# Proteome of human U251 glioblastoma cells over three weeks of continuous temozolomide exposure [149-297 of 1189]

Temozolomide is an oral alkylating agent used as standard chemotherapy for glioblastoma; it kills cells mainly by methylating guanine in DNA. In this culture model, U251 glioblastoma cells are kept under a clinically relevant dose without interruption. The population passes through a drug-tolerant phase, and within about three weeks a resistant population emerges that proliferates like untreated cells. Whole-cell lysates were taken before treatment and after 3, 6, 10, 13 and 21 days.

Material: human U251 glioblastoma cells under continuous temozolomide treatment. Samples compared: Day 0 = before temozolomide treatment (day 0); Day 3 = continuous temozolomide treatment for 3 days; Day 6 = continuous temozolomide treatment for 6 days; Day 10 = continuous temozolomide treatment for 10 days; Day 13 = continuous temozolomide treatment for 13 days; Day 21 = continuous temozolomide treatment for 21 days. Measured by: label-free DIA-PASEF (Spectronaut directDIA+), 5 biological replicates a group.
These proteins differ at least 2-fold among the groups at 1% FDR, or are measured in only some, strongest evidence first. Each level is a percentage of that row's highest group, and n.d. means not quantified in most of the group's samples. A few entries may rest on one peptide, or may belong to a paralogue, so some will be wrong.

  BUD23 (18S rRNA (guanine-N(7))-methyltransferase)	Day 0 = 66, Day 3 = 47, Day 6 = 33, Day 10 = 33, Day 13 = 46, Day 21 = 100
  NNMT (Nicotinamide N-methyltransferase)	Day 0 = 47, Day 3 = 49, Day 6 = 65, Day 10 = 76, Day 13 = 100, Day 21 = 31
  CISD1 (CDGSH iron-sulfur domain-containing protein 1)	Day 0 = 36, Day 3 = 56, Day 6 = 100, Day 10 = 86, Day 13 = 61, Day 21 = 33
  ECD (Protein ecdysoneless homolog)	Day 0 = 60, Day 3 = 43, Day 6 = 64, Day 10 = 70, Day 13 = 55, Day 21 = 100
  ROM1 (Rod outer segment membrane protein 1)	Day 0 = 31, Day 3 = 73, Day 6 = 100, Day 10 = 67, Day 13 = 24, Day 21 = 18
  AGRN (Agrin)	Day 0 = 100, Day 3 = 64, Day 6 = 23, Day 10 = 62, Day 13 = 82, Day 21 = 67
  UQCRB (Cytochrome b-c1 complex subunit 7)	Day 0 = 50, Day 3 = 63, Day 6 = 100, Day 10 = 78, Day 13 = 47, Day 21 = 27
  CXCL14 (C-X-C motif chemokine 14)	Day 0 = 78, Day 3 = 27, Day 6 = 23, Day 10 = 64, Day 13 = 100, Day 21 = 96
  DHTKD1 (2-oxoadipate dehydrogenase complex component E1)	Day 0 = 59, Day 3 = 90, Day 6 = 100, Day 10 = 90, Day 13 = 76, Day 21 = 41
  LRP1 (Prolow-density lipoprotein receptor-related protein 1)	Day 0 = 47, Day 3 = 88, Day 6 = 100, Day 10 = 84, Day 13 = 90, Day 21 = 33
  SGSH (N-sulphoglucosamine sulphohydrolase)	Day 0 = 61, Day 3 = 85, Day 6 = 100, Day 10 = 98, Day 13 = 100, Day 21 = 33
  DIMT1 (Dimethyladenosine transferase)	Day 0 = 63, Day 3 = 28, Day 6 = 26, Day 10 = 24, Day 13 = 34, Day 21 = 100
  MRPS21 (Small ribosomal subunit protein bS21m)	Day 0 = 63, Day 3 = 81, Day 6 = 100, Day 10 = 81, Day 13 = 73, Day 21 = 38
  CRABP2 (Cellular retinoic acid-binding protein 2)	Day 0 = 32, Day 3 = 100, Day 6 = 64, Day 10 = 41, Day 13 = 40, Day 21 = 37
  CKAP2 (Cytoskeleton-associated protein 2)	Day 0 = 31, Day 3 = 86, Day 6 = 100, Day 10 = 47, Day 13 = 41, Day 21 = 58
  DGKA (Diacylglycerol kinase alpha)	Day 0 = 51, Day 3 = 86, Day 6 = 100, Day 10 = 79, Day 13 = 78, Day 21 = 42
  CARMIL2 (Capping protein, Arp2/3 and myosin-I linker protein 2)	Day 0 = 25, Day 3 = 97, Day 6 = 100, Day 10 = 66, Day 13 = 59, Day 21 = 39
  IFI30 (Gamma-interferon-inducible lysosomal thiol reductase)	Day 0 = 29, Day 3 = 56, Day 6 = 93, Day 10 = 100, Day 13 = 74, Day 21 = 44
  UQCRC2 (Cytochrome b-c1 complex subunit 2, mitochondrial)	Day 0 = 61, Day 3 = 67, Day 6 = 100, Day 10 = 79, Day 13 = 68, Day 21 = 36
  PGPEP1 (Pyroglutamyl-peptidase 1)	Day 0 = 17, Day 3 = 33, Day 6 = 100, Day 10 = 81, Day 13 = 40, Day 21 = 18
  ESPL1 (Separin)	Day 0 = 41, Day 3 = 85, Day 6 = 100, Day 10 = 62, Day 13 = 44, Day 21 = 67
  GPR89A/GPR89B (Golgi pH regulator A)	Day 0 = 65, Day 3 = 68, Day 6 = 22, Day 10 = 31, Day 13 = 82, Day 21 = 100
  CRYBG1 (Beta/gamma crystallin domain-containing protein 1)	Day 0 = 100, Day 3 = 60, Day 6 = 46, Day 10 = 56, Day 13 = 65, Day 21 = 94
  TRIM16 (Tripartite motif-containing protein 16)	Day 0 = 71, Day 3 = 56, Day 6 = 37, Day 10 = 51, Day 13 = 56, Day 21 = 100
  ID1 (DNA-binding protein inhibitor ID-1)	Day 0 = 73, Day 3 = 56, Day 6 = 29, Day 10 = 35, Day 13 = 46, Day 21 = 100
  NDUFS8 (NADH dehydrogenase [ubiquinone] iron-sulfur protein 8, mitochondrial)	Day 0 = 51, Day 3 = 62, Day 6 = 100, Day 10 = 63, Day 13 = 54, Day 21 = 34
  METAP2 (Methionine aminopeptidase 2)	Day 0 = 67, Day 3 = 43, Day 6 = 59, Day 10 = 68, Day 13 = 57, Day 21 = 100
  ITGB3 (Integrin beta-3)	Day 0 = 27, Day 3 = 58, Day 6 = 85, Day 10 = 100, Day 13 = 59, Day 21 = 74
  IQGAP2 (Ras GTPase-activating-like protein IQGAP2)	Day 0 = 62, Day 3 = 89, Day 6 = 100, Day 10 = 75, Day 13 = 72, Day 21 = 46
  ZNF22 (Zinc finger protein 22)	Day 0 = 100, Day 3 = 56, Day 6 = 25, Day 10 = 57, Day 13 = 95, Day 21 = 65
  TST (Thiosulfate sulfurtransferase)	Day 0 = 60, Day 3 = 84, Day 6 = 100, Day 10 = 85, Day 13 = 75, Day 21 = 48
  DPYD (Dihydropyrimidine dehydrogenase [NADP(+)])	Day 0 = 64, Day 3 = 79, Day 6 = 65, Day 10 = 60, Day 13 = 100, Day 21 = 33
  RGS3 (Regulator of G-protein signaling 3)	Day 0 = n.d., Day 3 = 61, Day 6 = 100, Day 10 = 48, Day 13 = 39, Day 21 = 18
  P2RX4 (P2X purinoceptor 4)	Day 0 = 35, Day 3 = 76, Day 6 = 100, Day 10 = 85, Day 13 = 75, Day 21 = 25
  SNRPD3 (Small nuclear ribonucleoprotein Sm D3)	Day 0 = 77, Day 3 = 47, Day 6 = 14, Day 10 = 29, Day 13 = 69, Day 21 = 100
  TM7SF2 (Delta(14)-sterol reductase TM7SF2)	Day 0 = 75, Day 3 = 100, Day 6 = 72, Day 10 = 77, Day 13 = 100, Day 21 = 29
  GMNN (Geminin)	Day 0 = 38, Day 3 = 100, Day 6 = 90, Day 10 = 54, Day 13 = 48, Day 21 = 67
  DPP7 (Dipeptidyl peptidase 2)	Day 0 = 66, Day 3 = 85, Day 6 = 89, Day 10 = 87, Day 13 = 100, Day 21 = 37
  NIPSNAP1 (Protein NipSnap homolog 1)	Day 0 = 67, Day 3 = 86, Day 6 = 100, Day 10 = 88, Day 13 = 92, Day 21 = 42
  SCN4B (Sodium channel regulatory subunit beta-4)	Day 0 = 100, Day 3 = 86, Day 6 = 34, Day 10 = 40, Day 13 = 48, Day 21 = 29
  SDHB (Succinate dehydrogenase [ubiquinone] iron-sulfur subunit, mitochondrial)	Day 0 = 60, Day 3 = 76, Day 6 = 100, Day 10 = 80, Day 13 = 66, Day 21 = 44
  GTSE1 (G2 and S phase-expressed protein 1)	Day 0 = 38, Day 3 = 96, Day 6 = 100, Day 10 = 55, Day 13 = 51, Day 21 = 70
  SSR1 (Translocon-associated protein subunit alpha)	Day 0 = 73, Day 3 = 41, Day 6 = 14, Day 10 = 30, Day 13 = 63, Day 21 = 100
  PRSS23 (Serine protease 23)	Day 0 = 27, Day 3 = 21, Day 6 = 29, Day 10 = 38, Day 13 = 29, Day 21 = 100
  JUNB (Transcription factor JunB)	Day 0 = 35, Day 3 = 81, Day 6 = 100, Day 10 = 66, Day 13 = 56, Day 21 = 47
  SESN2 (Sestrin-2)	Day 0 = 41, Day 3 = 81, Day 6 = 100, Day 10 = 73, Day 13 = 58, Day 21 = 44
  ITGB4 (Integrin beta-4)	Day 0 = 100, Day 3 = 61, Day 6 = 48, Day 10 = 51, Day 13 = 57, Day 21 = 55
  CDCA5 (Sororin)	Day 0 = 37, Day 3 = 98, Day 6 = 100, Day 10 = 34, Day 13 = 39, Day 21 = 44
  UBE2T (Ubiquitin-conjugating enzyme E2 T)	Day 0 = 55, Day 3 = 44, Day 6 = 56, Day 10 = 58, Day 13 = 43, Day 21 = 100
  TWSG1 (Twisted gastrulation protein homolog 1)	Day 0 = 99, Day 3 = 82, Day 6 = 14, Day 10 = 83, Day 13 = 80, Day 21 = 100
  S100A13 (Protein S100-A13)	Day 0 = 43, Day 3 = 58, Day 6 = 100, Day 10 = 91, Day 13 = 66, Day 21 = 46
  SDSL (Serine dehydratase-like)	Day 0 = 45, Day 3 = 74, Day 6 = 100, Day 10 = 87, Day 13 = 82, Day 21 = 60
  ASF1B (Histone chaperone ASF1B)	Day 0 = 54, Day 3 = 92, Day 6 = 100, Day 10 = 63, Day 13 = 44, Day 21 = 52
  MTX3 (Metaxin-3)	Day 0 = 45, Day 3 = 77, Day 6 = 100, Day 10 = 78, Day 13 = 65, Day 21 = 59
  MSANTD7 (Myb/SANT-like DNA-binding domain-containing protein 7)	Day 0 = 20, Day 3 = 55, Day 6 = 100, Day 10 = 53, Day 13 = 38, Day 21 = 28
  COQ9 (Ubiquinone biosynthesis protein COQ9, mitochondrial)	Day 0 = 74, Day 3 = 100, Day 6 = 99, Day 10 = 74, Day 13 = 69, Day 21 = 39
  FECH (Ferrochelatase, mitochondrial)	Day 0 = 54, Day 3 = 73, Day 6 = 100, Day 10 = 92, Day 13 = 70, Day 21 = 40
  MRPL34 (Large ribosomal subunit protein bL34m)	Day 0 = 100, Day 3 = 70, Day 6 = 23, Day 10 = 14, Day 13 = 44, Day 21 = 56
  RNF11 (RING finger protein 11)	Day 0 = 18, Day 3 = 38, Day 6 = 100, Day 10 = 85, Day 13 = 35, Day 21 = 29
  ODC1 (Ornithine decarboxylase)	Day 0 = 34, Day 3 = n.d., Day 6 = n.d., Day 10 = 41, Day 13 = 28, Day 21 = 100
  NDUFB3 (NADH dehydrogenase [ubiquinone] 1 beta subcomplex subunit 3)	Day 0 = 81, Day 3 = 88, Day 6 = 100, Day 10 = 85, Day 13 = 73, Day 21 = 48
  PALM2AKAP2 (PALM2-AKAP2 fusion protein)	Day 0 = 44, Day 3 = 73, Day 6 = 100, Day 10 = 84, Day 13 = 69, Day 21 = 54
  BDH2 (Dehydrogenase/reductase SDR family member 6)	Day 0 = 52, Day 3 = 100, Day 6 = 96, Day 10 = 63, Day 13 = 80, Day 21 = 39
  ADAM9 (Disintegrin and metalloproteinase domain-containing protein 9)	Day 0 = 100, Day 3 = 66, Day 6 = 30, Day 10 = 54, Day 13 = 71, Day 21 = 87
  IFNGR1 (Interferon gamma receptor 1)	Day 0 = 83, Day 3 = 41, Day 6 = 26, Day 10 = 57, Day 13 = 81, Day 21 = 100
  ABHD10 (Palmitoyl-protein thioesterase ABHD10, mitochondrial)	Day 0 = 41, Day 3 = 53, Day 6 = 100, Day 10 = 82, Day 13 = 54, Day 21 = 37
  SPDL1 (Protein Spindly)	Day 0 = 62, Day 3 = 43, Day 6 = 38, Day 10 = 49, Day 13 = 52, Day 21 = 100
  TCIRG1 (V-type proton ATPase 116 kDa subunit a 3)	Day 0 = 42, Day 3 = 73, Day 6 = 100, Day 10 = 65, Day 13 = 45, Day 21 = 40
  CRY1/CRY2 (Cryptochrome-1)	Day 0 = 9, Day 3 = 22, Day 6 = 100, Day 10 = 61, Day 13 = 35, Day 21 = 20
  IDUA (Alpha-L-iduronidase)	Day 0 = 32, Day 3 = 53, Day 6 = 53, Day 10 = 51, Day 13 = 100, Day 21 = 25
  ARHGEF37 (Rho guanine nucleotide exchange factor 37)	Day 0 = 53, Day 3 = 62, Day 6 = 100, Day 10 = 63, Day 13 = 69, Day 21 = 24
  H1-2 (Histone H1.2)	Day 0 = 100, Day 3 = 63, Day 6 = 28, Day 10 = 49, Day 13 = 59, Day 21 = 83
  TTC4 (Tetratricopeptide repeat protein 4)	Day 0 = 73, Day 3 = 52, Day 6 = 35, Day 10 = 65, Day 13 = 65, Day 21 = 100
  TMEM40 (Transmembrane protein 40)	Day 0 = n.d., Day 3 = 36, Day 6 = 100, Day 10 = 92, Day 13 = 65, Day 21 = 72
  CDC20 (Cell division cycle protein 20 homolog)	Day 0 = 58, Day 3 = 50, Day 6 = 22, Day 10 = 25, Day 13 = 48, Day 21 = 100
  ZNF195 (Zinc finger protein 195)	Day 0 = 29, Day 3 = 33, Day 6 = 9, Day 10 = 14, Day 13 = 32, Day 21 = 100
  KPNA2 (Importin subunit alpha-1)	Day 0 = 53, Day 3 = 42, Day 6 = 59, Day 10 = 53, Day 13 = 49, Day 21 = 100
  LRATD2 (Protein LRATD2)	Day 0 = 43, Day 3 = 58, Day 6 = 100, Day 10 = 87, Day 13 = 60, Day 21 = 41
  TPX2 (Targeting protein for Xklp2)	Day 0 = 51, Day 3 = 91, Day 6 = 100, Day 10 = 60, Day 13 = 50, Day 21 = 69
  NIBAN1 (Protein Niban 1)	Day 0 = 50, Day 3 = 100, Day 6 = 72, Day 10 = 53, Day 13 = 45, Day 21 = 57
  ANKRD39 (Ankyrin repeat domain-containing protein 39)	Day 0 = 59, Day 3 = 54, Day 6 = 34, Day 10 = 38, Day 13 = 46, Day 21 = 100
  JUP (Junction plakoglobin)	Day 0 = 47, Day 3 = 100, Day 6 = 79, Day 10 = 59, Day 13 = 67, Day 21 = 37
  PIGN (GPI ethanolamine phosphate transferase 1)	Day 0 = 80, Day 3 = 31, Day 6 = 20, Day 10 = 21, Day 13 = 39, Day 21 = 100
  ACADS (Short-chain specific acyl-CoA dehydrogenase, mitochondrial)	Day 0 = 80, Day 3 = 89, Day 6 = 80, Day 10 = 68, Day 13 = 100, Day 21 = 35
  GRAP (GRB2-related adapter protein)	Day 0 = 100, Day 3 = 65, Day 6 = 9, Day 10 = 10, Day 13 = 69, Day 21 = 90
  NDUFA1 (NADH dehydrogenase [ubiquinone] 1 alpha subcomplex subunit 1)	Day 0 = 43, Day 3 = 64, Day 6 = 100, Day 10 = 67, Day 13 = 40, Day 21 = 25
  LIMCH1 (LIM and calponin homology domains-containing protein 1)	Day 0 = 100, Day 3 = 87, Day 6 = 45, Day 10 = 52, Day 13 = 80, Day 21 = 76
  SPPL2B (Signal peptide peptidase-like 2B)	Day 0 = 32, Day 3 = 44, Day 6 = 100, Day 10 = 86, Day 13 = 44, Day 21 = 23
  H1-10 (Histone H1.10)	Day 0 = 100, Day 3 = 91, Day 6 = 47, Day 10 = 55, Day 13 = 62, Day 21 = 40
  ELF1 (ETS-related transcription factor Elf-1)	Day 0 = 49, Day 3 = 70, Day 6 = 100, Day 10 = 54, Day 13 = 55, Day 21 = 35
  PAM (Peptidyl-glycine alpha-amidating monooxygenase)	Day 0 = 80, Day 3 = 48, Day 6 = 40, Day 10 = 67, Day 13 = 100, Day 21 = 71
  DNMT1 (DNA (cytosine-5)-methyltransferase 1)	Day 0 = 91, Day 3 = 74, Day 6 = 48, Day 10 = 58, Day 13 = 62, Day 21 = 100
  CXADR (Coxsackievirus and adenovirus receptor)	Day 0 = 100, Day 3 = 63, Day 6 = 43, Day 10 = 69, Day 13 = 84, Day 21 = 85
  BUD31 (Protein BUD31 homolog)	Day 0 = 65, Day 3 = 36, Day 6 = 15, Day 10 = 41, Day 13 = 49, Day 21 = 100
  SOX9 (Transcription factor SOX-9)	Day 0 = 100, Day 3 = 46, Day 6 = 38, Day 10 = 53, Day 13 = 79, Day 21 = 72
  RPS12 (Small ribosomal subunit protein eS12)	Day 0 = 90, Day 3 = 69, Day 6 = 26, Day 10 = 58, Day 13 = 71, Day 21 = 100
  HMGA2 (High mobility group protein HMGI-C)	Day 0 = 22, Day 3 = n.d., Day 6 = 67, Day 10 = 100, Day 13 = 41, Day 21 = 47
  IAH1 (Isoamyl acetate-hydrolyzing esterase 1 homolog)	Day 0 = 88, Day 3 = 100, Day 6 = 85, Day 10 = 63, Day 13 = 68, Day 21 = 40
  DNM1 (Dynamin-1)	Day 0 = 71, Day 3 = 99, Day 6 = 100, Day 10 = 73, Day 13 = 69, Day 21 = 44
  ITPK1 (Inositol-tetrakisphosphate 1-kinase)	Day 0 = 90, Day 3 = 61, Day 6 = 29, Day 10 = 38, Day 13 = 54, Day 21 = 100
  COL18A1 (Collagen alpha-1(XVIII) chain)	Day 0 = 100, Day 3 = 65, Day 6 = 31, Day 10 = 55, Day 13 = 83, Day 21 = 90
  KCTD5 (BTB/POZ domain-containing protein KCTD5)	Day 0 = 75, Day 3 = 55, Day 6 = 31, Day 10 = 60, Day 13 = 84, Day 21 = 100
  DYNLT3 (Dynein light chain Tctex-type 3)	Day 0 = 91, Day 3 = 83, Day 6 = 14, Day 10 = 92, Day 13 = 100, Day 21 = 82
  ROR1 (Inactive tyrosine-protein kinase transmembrane receptor ROR1)	Day 0 = 76, Day 3 = 57, Day 6 = 44, Day 10 = 62, Day 13 = 78, Day 21 = 100
  USP1 (Ubiquitin carboxyl-terminal hydrolase 1)	Day 0 = 83, Day 3 = 54, Day 6 = 42, Day 10 = 60, Day 13 = 57, Day 21 = 100
  STIM1 (Stromal interaction molecule 1)	Day 0 = 42, Day 3 = 77, Day 6 = 100, Day 10 = 75, Day 13 = 62, Day 21 = 49
  PSD3 (PH and SEC7 domain-containing protein 3)	Day 0 = 83, Day 3 = 75, Day 6 = 64, Day 10 = 68, Day 13 = 100, Day 21 = 28
  FABP7 (Fatty acid-binding protein, brain)	Day 0 = 100, Day 3 = 79, Day 6 = 60, Day 10 = 67, Day 13 = 97, Day 21 = 46
  FANCD2 (Fanconi anemia group D2 protein)	Day 0 = 100, Day 3 = 51, Day 6 = 47, Day 10 = 60, Day 13 = 59, Day 21 = 76
  C6orf120 (UPF0669 protein C6orf120)	Day 0 = 50, Day 3 = 52, Day 6 = 100, Day 10 = 89, Day 13 = 59, Day 21 = 28
  DDR1 (Epithelial discoidin domain-containing receptor 1)	Day 0 = 80, Day 3 = 83, Day 6 = 28, Day 10 = 45, Day 13 = 100, Day 21 = 90
  FASN (Fatty acid synthase)	Day 0 = 100, Day 3 = 72, Day 6 = 48, Day 10 = 56, Day 13 = 63, Day 21 = 66
  HSCB (Iron-sulfur cluster co-chaperone protein HscB)	Day 0 = 44, Day 3 = 70, Day 6 = 100, Day 10 = 81, Day 13 = 58, Day 21 = 48
  ENDOG (Endonuclease G, mitochondrial)	Day 0 = 100, Day 3 = 22, Day 6 = 10, Day 10 = 21, Day 13 = 33, Day 21 = 38
  ZBTB20 (Zinc finger and BTB domain-containing protein 20)	Day 0 = 88, Day 3 = 85, Day 6 = 100, Day 10 = 78, Day 13 = 98, Day 21 = 38
  LDLR (Low-density lipoprotein receptor)	Day 0 = 84, Day 3 = 41, Day 6 = 37, Day 10 = 59, Day 13 = 55, Day 21 = 100
  STING1 (Stimulator of interferon genes protein)	Day 0 = 79, Day 3 = 100, Day 6 = 20, Day 10 = 42, Day 13 = 51, Day 21 = 40
  SLC44A2 (Choline transporter-like protein 2)	Day 0 = 60, Day 3 = 79, Day 6 = 85, Day 10 = 87, Day 13 = 100, Day 21 = 40
  NEXN (Nexilin)	Day 0 = 42, Day 3 = 48, Day 6 = 81, Day 10 = 100, Day 13 = 67, Day 21 = 72
  RPL30 (Large ribosomal subunit protein eL30)	Day 0 = 86, Day 3 = 70, Day 6 = 25, Day 10 = 47, Day 13 = 57, Day 21 = 100
  DCAF8 (DDB1- and CUL4-associated factor 8)	Day 0 = 100, Day 3 = 69, Day 6 = 24, Day 10 = 50, Day 13 = 87, Day 21 = 70
  TXNDC5 (Thioredoxin domain-containing protein 5)	Day 0 = 89, Day 3 = 72, Day 6 = 23, Day 10 = 59, Day 13 = 79, Day 21 = 100
  SHQ1 (Protein SHQ1 homolog)	Day 0 = 58, Day 3 = 44, Day 6 = 16, Day 10 = n.d., Day 13 = 39, Day 21 = 100
  ZWINT (Outer kinetochore KNL1 complex subunit ZWINT)	Day 0 = 49, Day 3 = 97, Day 6 = 100, Day 10 = 74, Day 13 = 51, Day 21 = 72
  NDUFS3 (NADH dehydrogenase [ubiquinone] iron-sulfur protein 3, mitochondrial)	Day 0 = 38, Day 3 = 45, Day 6 = 100, Day 10 = 52, Day 13 = 37, Day 21 = 32
  CAT (Catalase)	Day 0 = 81, Day 3 = 93, Day 6 = 71, Day 10 = 79, Day 13 = 100, Day 21 = 38
  CAPN5 (Calpain-5)	Day 0 = 70, Day 3 = 99, Day 6 = 91, Day 10 = 88, Day 13 = 100, Day 21 = 49
  KEAP1 (Kelch-like ECH-associated protein 1)	Day 0 = 74, Day 3 = 48, Day 6 = 31, Day 10 = 66, Day 13 = 74, Day 21 = 100
  MYLK (Myosin light chain kinase, smooth muscle)	Day 0 = 46, Day 3 = 53, Day 6 = 65, Day 10 = 71, Day 13 = 76, Day 21 = 100
  MRPL12 (Large ribosomal subunit protein bL12m)	Day 0 = 59, Day 3 = 50, Day 6 = 28, Day 10 = 39, Day 13 = 50, Day 21 = 100
  MLYCD (Malonyl-CoA decarboxylase, mitochondrial)	Day 0 = 68, Day 3 = 95, Day 6 = 97, Day 10 = 98, Day 13 = 100, Day 21 = 46
  TP53 (Cellular tumor antigen p53)	Day 0 = 47, Day 3 = 88, Day 6 = 100, Day 10 = 90, Day 13 = 75, Day 21 = 62
  UCK2 (Uridine-cytidine kinase 2)	Day 0 = 57, Day 3 = 42, Day 6 = 34, Day 10 = 38, Day 13 = 45, Day 21 = 100
  POLL (DNA polymerase lambda)	Day 0 = 100, Day 3 = 63, Day 6 = 28, Day 10 = 68, Day 13 = 98, Day 21 = 93
  HACD2 (Very-long-chain (3R)-3-hydroxyacyl-CoA dehydratase 2)	Day 0 = 94, Day 3 = 72, Day 6 = 18, Day 10 = 22, Day 13 = 100, Day 21 = 86
  FTSJ1 (tRNA (cytidine(32)/guanosine(34)-2'-O)-methyltransferase)	Day 0 = 85, Day 3 = 75, Day 6 = 25, Day 10 = 48, Day 13 = 74, Day 21 = 100
  JPT1 (Jupiter microtubule associated homolog 1)	Day 0 = 31, Day 3 = 46, Day 6 = 39, Day 10 = 12, Day 13 = 21, Day 21 = 100
  OCLN (Occludin)	Day 0 = 39, Day 3 = 83, Day 6 = 100, Day 10 = 95, Day 13 = 76, Day 21 = 50
  CCDC90B (Coiled-coil domain-containing protein 90B, mitochondrial)	Day 0 = 39, Day 3 = 61, Day 6 = 100, Day 10 = 84, Day 13 = 74, Day 21 = 43
  SSNA1 (Microtubule nucleation factor SSNA1)	Day 0 = 100, Day 3 = 38, Day 6 = 36, Day 10 = 54, Day 13 = 59, Day 21 = 79
  ESCO2 (N-acetyltransferase ESCO2)	Day 0 = 85, Day 3 = 41, Day 6 = 24, Day 10 = 58, Day 13 = 59, Day 21 = 100
  THAP11 (THAP domain-containing protein 11)	Day 0 = 100, Day 3 = 37, Day 6 = 27, Day 10 = 34, Day 13 = 59, Day 21 = 90
  VMA21 (Vacuolar ATPase assembly integral membrane protein VMA21)	Day 0 = 64, Day 3 = 38, Day 6 = 13, Day 10 = 15, Day 13 = 54, Day 21 = 100
  RHOA (Transforming protein RhoA)	Day 0 = 90, Day 3 = 73, Day 6 = 29, Day 10 = 64, Day 13 = 80, Day 21 = 100
  NDUFB4 (NADH dehydrogenase [ubiquinone] 1 beta subcomplex subunit 4)	Day 0 = 71, Day 3 = 79, Day 6 = 100, Day 10 = 69, Day 13 = 60, Day 21 = 37
  CELSR2 (Cadherin EGF LAG seven-pass G-type receptor 2)	Day 0 = 100, Day 3 = 64, Day 6 = 29, Day 10 = 48, Day 13 = 77, Day 21 = 85
  STXBP4 (Syntaxin-binding protein 4)	Day 0 = 100, Day 3 = 56, Day 6 = 37, Day 10 = 48, Day 13 = 71, Day 21 = 91
  MT-ND1 (NADH-ubiquinone oxidoreductase chain 1)	Day 0 = 73, Day 3 = 89, Day 6 = 100, Day 10 = 69, Day 13 = 67, Day 21 = 35
  MCU (Calcium uniporter protein, mitochondrial)	Day 0 = 49, Day 3 = 76, Day 6 = 100, Day 10 = 83, Day 13 = 69, Day 21 = 41